== Protein levels in human NB1 neuroblastoma cells after ALKAL2 ligand stimulation, with and without the ALK inhibitor lorlatinib, at 1 and 24 hours ==

NB1 is a human neuroblastoma cell line that expresses the receptor tyrosine kinase ALK, a known neuroblastoma oncogene. ALKAL2 is a secreted ligand that binds and activates ALK, and its gene lies in the chromosome 2p region often gained in neuroblastoma. Cells were stimulated with 1 µg/ml recombinant ALKAL2 for 1 or 24 hours, alone or together with 30 nM lorlatinib, an ALK tyrosine kinase inhibitor, and compared with untreated cells. Whole-cell proteins were quantified with isobaric tags.

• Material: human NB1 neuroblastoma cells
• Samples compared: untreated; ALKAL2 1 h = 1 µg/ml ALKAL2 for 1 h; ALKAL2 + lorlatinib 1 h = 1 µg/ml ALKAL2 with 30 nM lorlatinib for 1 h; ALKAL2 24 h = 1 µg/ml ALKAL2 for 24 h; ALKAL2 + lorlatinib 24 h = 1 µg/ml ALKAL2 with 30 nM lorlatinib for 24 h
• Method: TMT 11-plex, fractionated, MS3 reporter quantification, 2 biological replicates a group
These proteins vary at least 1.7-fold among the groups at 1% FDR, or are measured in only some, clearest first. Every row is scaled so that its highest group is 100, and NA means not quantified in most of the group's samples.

• VIP | untreated = 22, ALKAL2 1 h = 16, ALKAL2 + lorlatinib 1 h = 16, ALKAL2 24 h = 100, ALKAL2 + lorlatinib 24 h = 9
• TNC | untreated = 27, ALKAL2 1 h = 29, ALKAL2 + lorlatinib 1 h = 30, ALKAL2 24 h = 100, ALKAL2 + lorlatinib 24 h = 16
• PDCD4 | untreated = 49, ALKAL2 1 h = 44, ALKAL2 + lorlatinib 1 h = 45, ALKAL2 24 h = 26, ALKAL2 + lorlatinib 24 h = 100
• LMCD1 | untreated = 29, ALKAL2 1 h = 29, ALKAL2 + lorlatinib 1 h = 28, ALKAL2 24 h = 100, ALKAL2 + lorlatinib 24 h = 27
• IGFBP5 | untreated = 34, ALKAL2 1 h = 31, ALKAL2 + lorlatinib 1 h = 32, ALKAL2 24 h = 100, ALKAL2 + lorlatinib 24 h = 38
• VGF | untreated = 62, ALKAL2 1 h = 60, ALKAL2 + lorlatinib 1 h = 67, ALKAL2 24 h = 100, ALKAL2 + lorlatinib 24 h = 31
• ECM1 | untreated = 70, ALKAL2 1 h = 69, ALKAL2 + lorlatinib 1 h = 66, ALKAL2 24 h = 100, ALKAL2 + lorlatinib 24 h = 33
• JUNB | untreated = 38, ALKAL2 1 h = 45, ALKAL2 + lorlatinib 1 h = 32, ALKAL2 24 h = 100, ALKAL2 + lorlatinib 24 h = 31
• PHOX2B | untreated = 61, ALKAL2 1 h = 68, ALKAL2 + lorlatinib 1 h = 70, ALKAL2 24 h = 27, ALKAL2 + lorlatinib 24 h = 100
• FOSL2 | untreated = 43, ALKAL2 1 h = 44, ALKAL2 + lorlatinib 1 h = 34, ALKAL2 24 h = 100, ALKAL2 + lorlatinib 24 h = 32
• ASNS | untreated = 77, ALKAL2 1 h = 85, ALKAL2 + lorlatinib 1 h = 78, ALKAL2 24 h = 100, ALKAL2 + lorlatinib 24 h = 38
• CDKN1B | untreated = 56, ALKAL2 1 h = 51, ALKAL2 + lorlatinib 1 h = 50, ALKAL2 24 h = 40, ALKAL2 + lorlatinib 24 h = 100
• GAP43 | untreated = 46, ALKAL2 1 h = 50, ALKAL2 + lorlatinib 1 h = 50, ALKAL2 24 h = 100, ALKAL2 + lorlatinib 24 h = 40
• SLC2A14 | untreated = 34, ALKAL2 1 h = 34, ALKAL2 + lorlatinib 1 h = 35, ALKAL2 24 h = 100, ALKAL2 + lorlatinib 24 h = 38
• FADS2 | untreated = 75, ALKAL2 1 h = 74, ALKAL2 + lorlatinib 1 h = 75, ALKAL2 24 h = 100, ALKAL2 + lorlatinib 24 h = 41
• CD44 | untreated = 51, ALKAL2 1 h = 48, ALKAL2 + lorlatinib 1 h = 50, ALKAL2 24 h = 100, ALKAL2 + lorlatinib 24 h = 44
• TK1 | untreated = 61, ALKAL2 1 h = 70, ALKAL2 + lorlatinib 1 h = 77, ALKAL2 24 h = 100, ALKAL2 + lorlatinib 24 h = 32
• ANKRD52 | untreated = 76, ALKAL2 1 h = 74, ALKAL2 + lorlatinib 1 h = 76, ALKAL2 24 h = 100, ALKAL2 + lorlatinib 24 h = 45
• HRH1 | untreated = 41, ALKAL2 1 h = 40, ALKAL2 + lorlatinib 1 h = 42, ALKAL2 24 h = 100, ALKAL2 + lorlatinib 24 h = 40
• LZTS1 | untreated = 49, ALKAL2 1 h = 52, ALKAL2 + lorlatinib 1 h = 52, ALKAL2 24 h = 100, ALKAL2 + lorlatinib 24 h = 40
• RRM2 | untreated = 70, ALKAL2 1 h = 78, ALKAL2 + lorlatinib 1 h = 87, ALKAL2 24 h = 100, ALKAL2 + lorlatinib 24 h = 36
• RET | untreated = 92, ALKAL2 1 h = 80, ALKAL2 + lorlatinib 1 h = 100, ALKAL2 24 h = 51, ALKAL2 + lorlatinib 24 h = 37
• NRIP1 | untreated = 46, ALKAL2 1 h = 50, ALKAL2 + lorlatinib 1 h = 48, ALKAL2 24 h = 100, ALKAL2 + lorlatinib 24 h = 41
• RAD18 | untreated = 64, ALKAL2 1 h = 66, ALKAL2 + lorlatinib 1 h = 81, ALKAL2 24 h = 100, ALKAL2 + lorlatinib 24 h = 35
• SPDL1 | untreated = 57, ALKAL2 1 h = 63, ALKAL2 + lorlatinib 1 h = 67, ALKAL2 24 h = 100, ALKAL2 + lorlatinib 24 h = 41
• SESN3 | untreated = 81, ALKAL2 1 h = 63, ALKAL2 + lorlatinib 1 h = 73, ALKAL2 24 h = 43, ALKAL2 + lorlatinib 24 h = 100
• KIF3C | untreated = 76, ALKAL2 1 h = 58, ALKAL2 + lorlatinib 1 h = 80, ALKAL2 24 h = 35, ALKAL2 + lorlatinib 24 h = 100
• STRIP2 | untreated = 47, ALKAL2 1 h = 52, ALKAL2 + lorlatinib 1 h = 49, ALKAL2 24 h = 100, ALKAL2 + lorlatinib 24 h = 45
• CLSPN | untreated = 69, ALKAL2 1 h = 74, ALKAL2 + lorlatinib 1 h = 80, ALKAL2 24 h = 100, ALKAL2 + lorlatinib 24 h = 34
• HELLS | untreated = 75, ALKAL2 1 h = 81, ALKAL2 + lorlatinib 1 h = 86, ALKAL2 24 h = 100, ALKAL2 + lorlatinib 24 h = 42
• ST6GAL1 | untreated = 73, ALKAL2 1 h = 75, ALKAL2 + lorlatinib 1 h = 76, ALKAL2 24 h = 100, ALKAL2 + lorlatinib 24 h = 46
• SQSTM1 | untreated = 71, ALKAL2 1 h = 69, ALKAL2 + lorlatinib 1 h = 72, ALKAL2 24 h = 100, ALKAL2 + lorlatinib 24 h = 48
• PRKAR1B | untreated = 90, ALKAL2 1 h = 98, ALKAL2 + lorlatinib 1 h = 96, ALKAL2 24 h = 100, ALKAL2 + lorlatinib 24 h = 49
• GEM | untreated = 50, ALKAL2 1 h = 47, ALKAL2 + lorlatinib 1 h = 50, ALKAL2 24 h = 100, ALKAL2 + lorlatinib 24 h = 63
• ANXA1 | untreated = 47, ALKAL2 1 h = 49, ALKAL2 + lorlatinib 1 h = 45, ALKAL2 24 h = 100, ALKAL2 + lorlatinib 24 h = 48
• KLF16 | untreated = 70, ALKAL2 1 h = 71, ALKAL2 + lorlatinib 1 h = 73, ALKAL2 24 h = 100, ALKAL2 + lorlatinib 24 h = 43
• PLEKHA6 | untreated = 74, ALKAL2 1 h = 78, ALKAL2 + lorlatinib 1 h = 81, ALKAL2 24 h = 51, ALKAL2 + lorlatinib 24 h = 100
• ISLR | untreated = 88, ALKAL2 1 h = 70, ALKAL2 + lorlatinib 1 h = 77, ALKAL2 24 h = 47, ALKAL2 + lorlatinib 24 h = 100
• GNG5 | untreated = 57, ALKAL2 1 h = 60, ALKAL2 + lorlatinib 1 h = 64, ALKAL2 24 h = 100, ALKAL2 + lorlatinib 24 h = 44
• UHRF1 | untreated = 74, ALKAL2 1 h = 76, ALKAL2 + lorlatinib 1 h = 89, ALKAL2 24 h = 100, ALKAL2 + lorlatinib 24 h = 43
• TYMS | untreated = 71, ALKAL2 1 h = 84, ALKAL2 + lorlatinib 1 h = 87, ALKAL2 24 h = 100, ALKAL2 + lorlatinib 24 h = 42
• CCNDBP1 | untreated = 94, ALKAL2 1 h = 94, ALKAL2 + lorlatinib 1 h = 88, ALKAL2 24 h = 100, ALKAL2 + lorlatinib 24 h = 46
• DUSP4 | untreated = 89, ALKAL2 1 h = 92, ALKAL2 + lorlatinib 1 h = 61, ALKAL2 24 h = 100, ALKAL2 + lorlatinib 24 h = 52
• MAP7 | untreated = 58, ALKAL2 1 h = 53, ALKAL2 + lorlatinib 1 h = 49, ALKAL2 24 h = 100, ALKAL2 + lorlatinib 24 h = 73
• PDK2 | untreated = 65, ALKAL2 1 h = 64, ALKAL2 + lorlatinib 1 h = 58, ALKAL2 24 h = 46, ALKAL2 + lorlatinib 24 h = 100
• STMN2 | untreated = 94, ALKAL2 1 h = 92, ALKAL2 + lorlatinib 1 h = 100, ALKAL2 24 h = 65, ALKAL2 + lorlatinib 24 h = 50
• ITGA11 | untreated = 100, ALKAL2 1 h = 100, ALKAL2 + lorlatinib 1 h = 99, ALKAL2 24 h = 54, ALKAL2 + lorlatinib 24 h = 66
• TRIM47 | untreated = 50, ALKAL2 1 h = 51, ALKAL2 + lorlatinib 1 h = 54, ALKAL2 24 h = 100, ALKAL2 + lorlatinib 24 h = 52
• MYBL2 | untreated = 64, ALKAL2 1 h = 83, ALKAL2 + lorlatinib 1 h = 78, ALKAL2 24 h = 100, ALKAL2 + lorlatinib 24 h = 41
• TAGLN2 | untreated = 68, ALKAL2 1 h = 69, ALKAL2 + lorlatinib 1 h = 70, ALKAL2 24 h = 100, ALKAL2 + lorlatinib 24 h = 55
• MVP | untreated = 50, ALKAL2 1 h = 55, ALKAL2 + lorlatinib 1 h = 51, ALKAL2 24 h = 100, ALKAL2 + lorlatinib 24 h = 52
• OSBPL6 | untreated = 47, ALKAL2 1 h = 44, ALKAL2 + lorlatinib 1 h = 45, ALKAL2 24 h = 100, ALKAL2 + lorlatinib 24 h = 46
• GFPT1 | untreated = 81, ALKAL2 1 h = 81, ALKAL2 + lorlatinib 1 h = 84, ALKAL2 24 h = 100, ALKAL2 + lorlatinib 24 h = 51
• SMAD9 | untreated = 74, ALKAL2 1 h = 79, ALKAL2 + lorlatinib 1 h = 81, ALKAL2 24 h = 53, ALKAL2 + lorlatinib 24 h = 100
• MRAS | untreated = 73, ALKAL2 1 h = 77, ALKAL2 + lorlatinib 1 h = 56, ALKAL2 24 h = 100, ALKAL2 + lorlatinib 24 h = 51
• TCAF1 | untreated = 74, ALKAL2 1 h = 79, ALKAL2 + lorlatinib 1 h = 73, ALKAL2 24 h = 100, ALKAL2 + lorlatinib 24 h = 56
• SIPA1L2 | untreated = 55, ALKAL2 1 h = 54, ALKAL2 + lorlatinib 1 h = 52, ALKAL2 24 h = 100, ALKAL2 + lorlatinib 24 h = 52
• CSRP2 | untreated = 50, ALKAL2 1 h = 57, ALKAL2 + lorlatinib 1 h = 59, ALKAL2 24 h = 100, ALKAL2 + lorlatinib 24 h = 42
• TPT1 | untreated = 74, ALKAL2 1 h = 76, ALKAL2 + lorlatinib 1 h = 76, ALKAL2 24 h = 100, ALKAL2 + lorlatinib 24 h = 55
• KPNA2 | untreated = 73, ALKAL2 1 h = 78, ALKAL2 + lorlatinib 1 h = 80, ALKAL2 24 h = 100, ALKAL2 + lorlatinib 24 h = 52
• TPGS1 | untreated = 69, ALKAL2 1 h = 79, ALKAL2 + lorlatinib 1 h = 70, ALKAL2 24 h = 100, ALKAL2 + lorlatinib 24 h = 47
• EEF2K | untreated = 84, ALKAL2 1 h = 71, ALKAL2 + lorlatinib 1 h = 90, ALKAL2 24 h = 51, ALKAL2 + lorlatinib 24 h = 100
• PLCB4 | untreated = 84, ALKAL2 1 h = 87, ALKAL2 + lorlatinib 1 h = 86, ALKAL2 24 h = 57, ALKAL2 + lorlatinib 24 h = 100
• CRABP2 | untreated = 100, ALKAL2 1 h = 95, ALKAL2 + lorlatinib 1 h = 88, ALKAL2 24 h = 76, ALKAL2 + lorlatinib 24 h = 55
• ZYX | untreated = 66, ALKAL2 1 h = 65, ALKAL2 + lorlatinib 1 h = 69, ALKAL2 24 h = 100, ALKAL2 + lorlatinib 24 h = 55
• UBE2C | untreated = 68, ALKAL2 1 h = 73, ALKAL2 + lorlatinib 1 h = 80, ALKAL2 24 h = 100, ALKAL2 + lorlatinib 24 h = 47
• BEGAIN | untreated = 75, ALKAL2 1 h = 77, ALKAL2 + lorlatinib 1 h = 77, ALKAL2 24 h = 100, ALKAL2 + lorlatinib 24 h = 53
• UBE2S | untreated = 67, ALKAL2 1 h = 68, ALKAL2 + lorlatinib 1 h = 74, ALKAL2 24 h = 100, ALKAL2 + lorlatinib 24 h = 45
• DTL | untreated = 88, ALKAL2 1 h = 92, ALKAL2 + lorlatinib 1 h = 100, ALKAL2 24 h = 94, ALKAL2 + lorlatinib 24 h = 50
• PRNP | untreated = 61, ALKAL2 1 h = 57, ALKAL2 + lorlatinib 1 h = 60, ALKAL2 24 h = 100, ALKAL2 + lorlatinib 24 h = 57
• DTX3L | untreated = 58, ALKAL2 1 h = 60, ALKAL2 + lorlatinib 1 h = 58, ALKAL2 24 h = 100, ALKAL2 + lorlatinib 24 h = 65
• MEA1 | untreated = 80, ALKAL2 1 h = 91, ALKAL2 + lorlatinib 1 h = 89, ALKAL2 24 h = 100, ALKAL2 + lorlatinib 24 h = 49
• SEMA3A | untreated = 51, ALKAL2 1 h = 53, ALKAL2 + lorlatinib 1 h = 51, ALKAL2 24 h = 100, ALKAL2 + lorlatinib 24 h = 50
• CNTN1 | untreated = 74, ALKAL2 1 h = 71, ALKAL2 + lorlatinib 1 h = 68, ALKAL2 24 h = 55, ALKAL2 + lorlatinib 24 h = 100
• C12orf57 | untreated = 82, ALKAL2 1 h = 84, ALKAL2 + lorlatinib 1 h = 76, ALKAL2 24 h = 100, ALKAL2 + lorlatinib 24 h = 55
• HK2 | untreated = 68, ALKAL2 1 h = 71, ALKAL2 + lorlatinib 1 h = 73, ALKAL2 24 h = 100, ALKAL2 + lorlatinib 24 h = 54
• BBC3 | untreated = 56, ALKAL2 1 h = 53, ALKAL2 + lorlatinib 1 h = 52, ALKAL2 24 h = 48, ALKAL2 + lorlatinib 24 h = 100
• UNC5A | untreated = 93, ALKAL2 1 h = 86, ALKAL2 + lorlatinib 1 h = 75, ALKAL2 24 h = 48, ALKAL2 + lorlatinib 24 h = 100
• CSPG4 | untreated = 93, ALKAL2 1 h = 91, ALKAL2 + lorlatinib 1 h = 100, ALKAL2 24 h = 97, ALKAL2 + lorlatinib 24 h = 51
• SCN3B | untreated = 96, ALKAL2 1 h = 97, ALKAL2 + lorlatinib 1 h = 100, ALKAL2 24 h = 57, ALKAL2 + lorlatinib 24 h = 99
• BCL10 | untreated = 70, ALKAL2 1 h = 79, ALKAL2 + lorlatinib 1 h = 71, ALKAL2 24 h = 100, ALKAL2 + lorlatinib 24 h = 54
• SCRT2 | untreated = 62, ALKAL2 1 h = 64, ALKAL2 + lorlatinib 1 h = 58, ALKAL2 24 h = 100, ALKAL2 + lorlatinib 24 h = 51
• SPAG5 | untreated = 76, ALKAL2 1 h = 78, ALKAL2 + lorlatinib 1 h = 88, ALKAL2 24 h = 100, ALKAL2 + lorlatinib 24 h = 51
• SPRY2 | untreated = 87, ALKAL2 1 h = 76, ALKAL2 + lorlatinib 1 h = 100, ALKAL2 24 h = 72, ALKAL2 + lorlatinib 24 h = 47
• CHGA | untreated = 100, ALKAL2 1 h = 92, ALKAL2 + lorlatinib 1 h = 98, ALKAL2 24 h = 55, ALKAL2 + lorlatinib 24 h = 82
• FOXO3 | untreated = 100, ALKAL2 1 h = 82, ALKAL2 + lorlatinib 1 h = 94, ALKAL2 24 h = 54, ALKAL2 + lorlatinib 24 h = 92
• GFRA2 | untreated = 85, ALKAL2 1 h = 81, ALKAL2 + lorlatinib 1 h = 80, ALKAL2 24 h = 57, ALKAL2 + lorlatinib 24 h = 100
• BUB1B | untreated = 69, ALKAL2 1 h = 76, ALKAL2 + lorlatinib 1 h = 81, ALKAL2 24 h = 100, ALKAL2 + lorlatinib 24 h = 50
• DHFR | untreated = 87, ALKAL2 1 h = 92, ALKAL2 + lorlatinib 1 h = 100, ALKAL2 24 h = 88, ALKAL2 + lorlatinib 24 h = 55
• DOHH | untreated = 86, ALKAL2 1 h = 90, ALKAL2 + lorlatinib 1 h = 90, ALKAL2 24 h = 100, ALKAL2 + lorlatinib 24 h = 57
• ARHGEF28 | untreated = 79, ALKAL2 1 h = 67, ALKAL2 + lorlatinib 1 h = 77, ALKAL2 24 h = 52, ALKAL2 + lorlatinib 24 h = 100
• CUX2 | untreated = 78, ALKAL2 1 h = 80, ALKAL2 + lorlatinib 1 h = 85, ALKAL2 24 h = 52, ALKAL2 + lorlatinib 24 h = 100
• KIF22 | untreated = 74, ALKAL2 1 h = 75, ALKAL2 + lorlatinib 1 h = 89, ALKAL2 24 h = 100, ALKAL2 + lorlatinib 24 h = 49
• CDK4 | untreated = 93, ALKAL2 1 h = 85, ALKAL2 + lorlatinib 1 h = 91, ALKAL2 24 h = 100, ALKAL2 + lorlatinib 24 h = 57
• TMEM51 | untreated = 63, ALKAL2 1 h = 70, ALKAL2 + lorlatinib 1 h = 67, ALKAL2 24 h = 100, ALKAL2 + lorlatinib 24 h = 53
• SERPINB8 | untreated = 100, ALKAL2 1 h = 84, ALKAL2 + lorlatinib 1 h = 82, ALKAL2 24 h = 95, ALKAL2 + lorlatinib 24 h = 53
• KLF13 | untreated = 72, ALKAL2 1 h = 71, ALKAL2 + lorlatinib 1 h = 73, ALKAL2 24 h = 57, ALKAL2 + lorlatinib 24 h = 100
• H1-10 | untreated = 54, ALKAL2 1 h = 60, ALKAL2 + lorlatinib 1 h = 64, ALKAL2 24 h = 55, ALKAL2 + lorlatinib 24 h = 100
• HMGCS1 | untreated = 70, ALKAL2 1 h = 78, ALKAL2 + lorlatinib 1 h = 78, ALKAL2 24 h = 100, ALKAL2 + lorlatinib 24 h = 55
• SPRED2 | untreated = 92, ALKAL2 1 h = 70, ALKAL2 + lorlatinib 1 h = 100, ALKAL2 24 h = 56, ALKAL2 + lorlatinib 24 h = 74
• TRIM67 | untreated = 78, ALKAL2 1 h = 69, ALKAL2 + lorlatinib 1 h = 70, ALKAL2 24 h = 54, ALKAL2 + lorlatinib 24 h = 100
• CA14 | untreated = 82, ALKAL2 1 h = 82, ALKAL2 + lorlatinib 1 h = 74, ALKAL2 24 h = 55, ALKAL2 + lorlatinib 24 h = 100
• SLC8A3 | untreated = 82, ALKAL2 1 h = 86, ALKAL2 + lorlatinib 1 h = 79, ALKAL2 24 h = 56, ALKAL2 + lorlatinib 24 h = 100
• MAN1C1 | untreated = 88, ALKAL2 1 h = 88, ALKAL2 + lorlatinib 1 h = 79, ALKAL2 24 h = 57, ALKAL2 + lorlatinib 24 h = 100
• KIF11 | untreated = 76, ALKAL2 1 h = 82, ALKAL2 + lorlatinib 1 h = 85, ALKAL2 24 h = 100, ALKAL2 + lorlatinib 24 h = 54
• SCD | untreated = 82, ALKAL2 1 h = 82, ALKAL2 + lorlatinib 1 h = 86, ALKAL2 24 h = 100, ALKAL2 + lorlatinib 24 h = 54
• NCS1 | untreated = 66, ALKAL2 1 h = 80, ALKAL2 + lorlatinib 1 h = 81, ALKAL2 24 h = 100, ALKAL2 + lorlatinib 24 h = 56
• C11orf96 | untreated = 68, ALKAL2 1 h = 67, ALKAL2 + lorlatinib 1 h = 69, ALKAL2 24 h = 58, ALKAL2 + lorlatinib 24 h = 100
• AGT | untreated = 68, ALKAL2 1 h = 62, ALKAL2 + lorlatinib 1 h = 57, ALKAL2 24 h = 100, ALKAL2 + lorlatinib 24 h = 97

Most of the variation appears only after 24 hours: the secreted and extracellular proteins VIP, tenascin and IGFBP5 peak with ALKAL2 alone, as do the immediate-early transcription factors JUNB and FOSL2. Proliferation proteins such as TK1, RRM2, claspin and UBE2C follow the same pattern. With lorlatinib added, VGF falls below its untreated level, while PDCD4, the cell-cycle inhibitor CDKN1B and PHOX2B reach their highest levels, which points to dependence on baseline ALK activity as well as the ligand.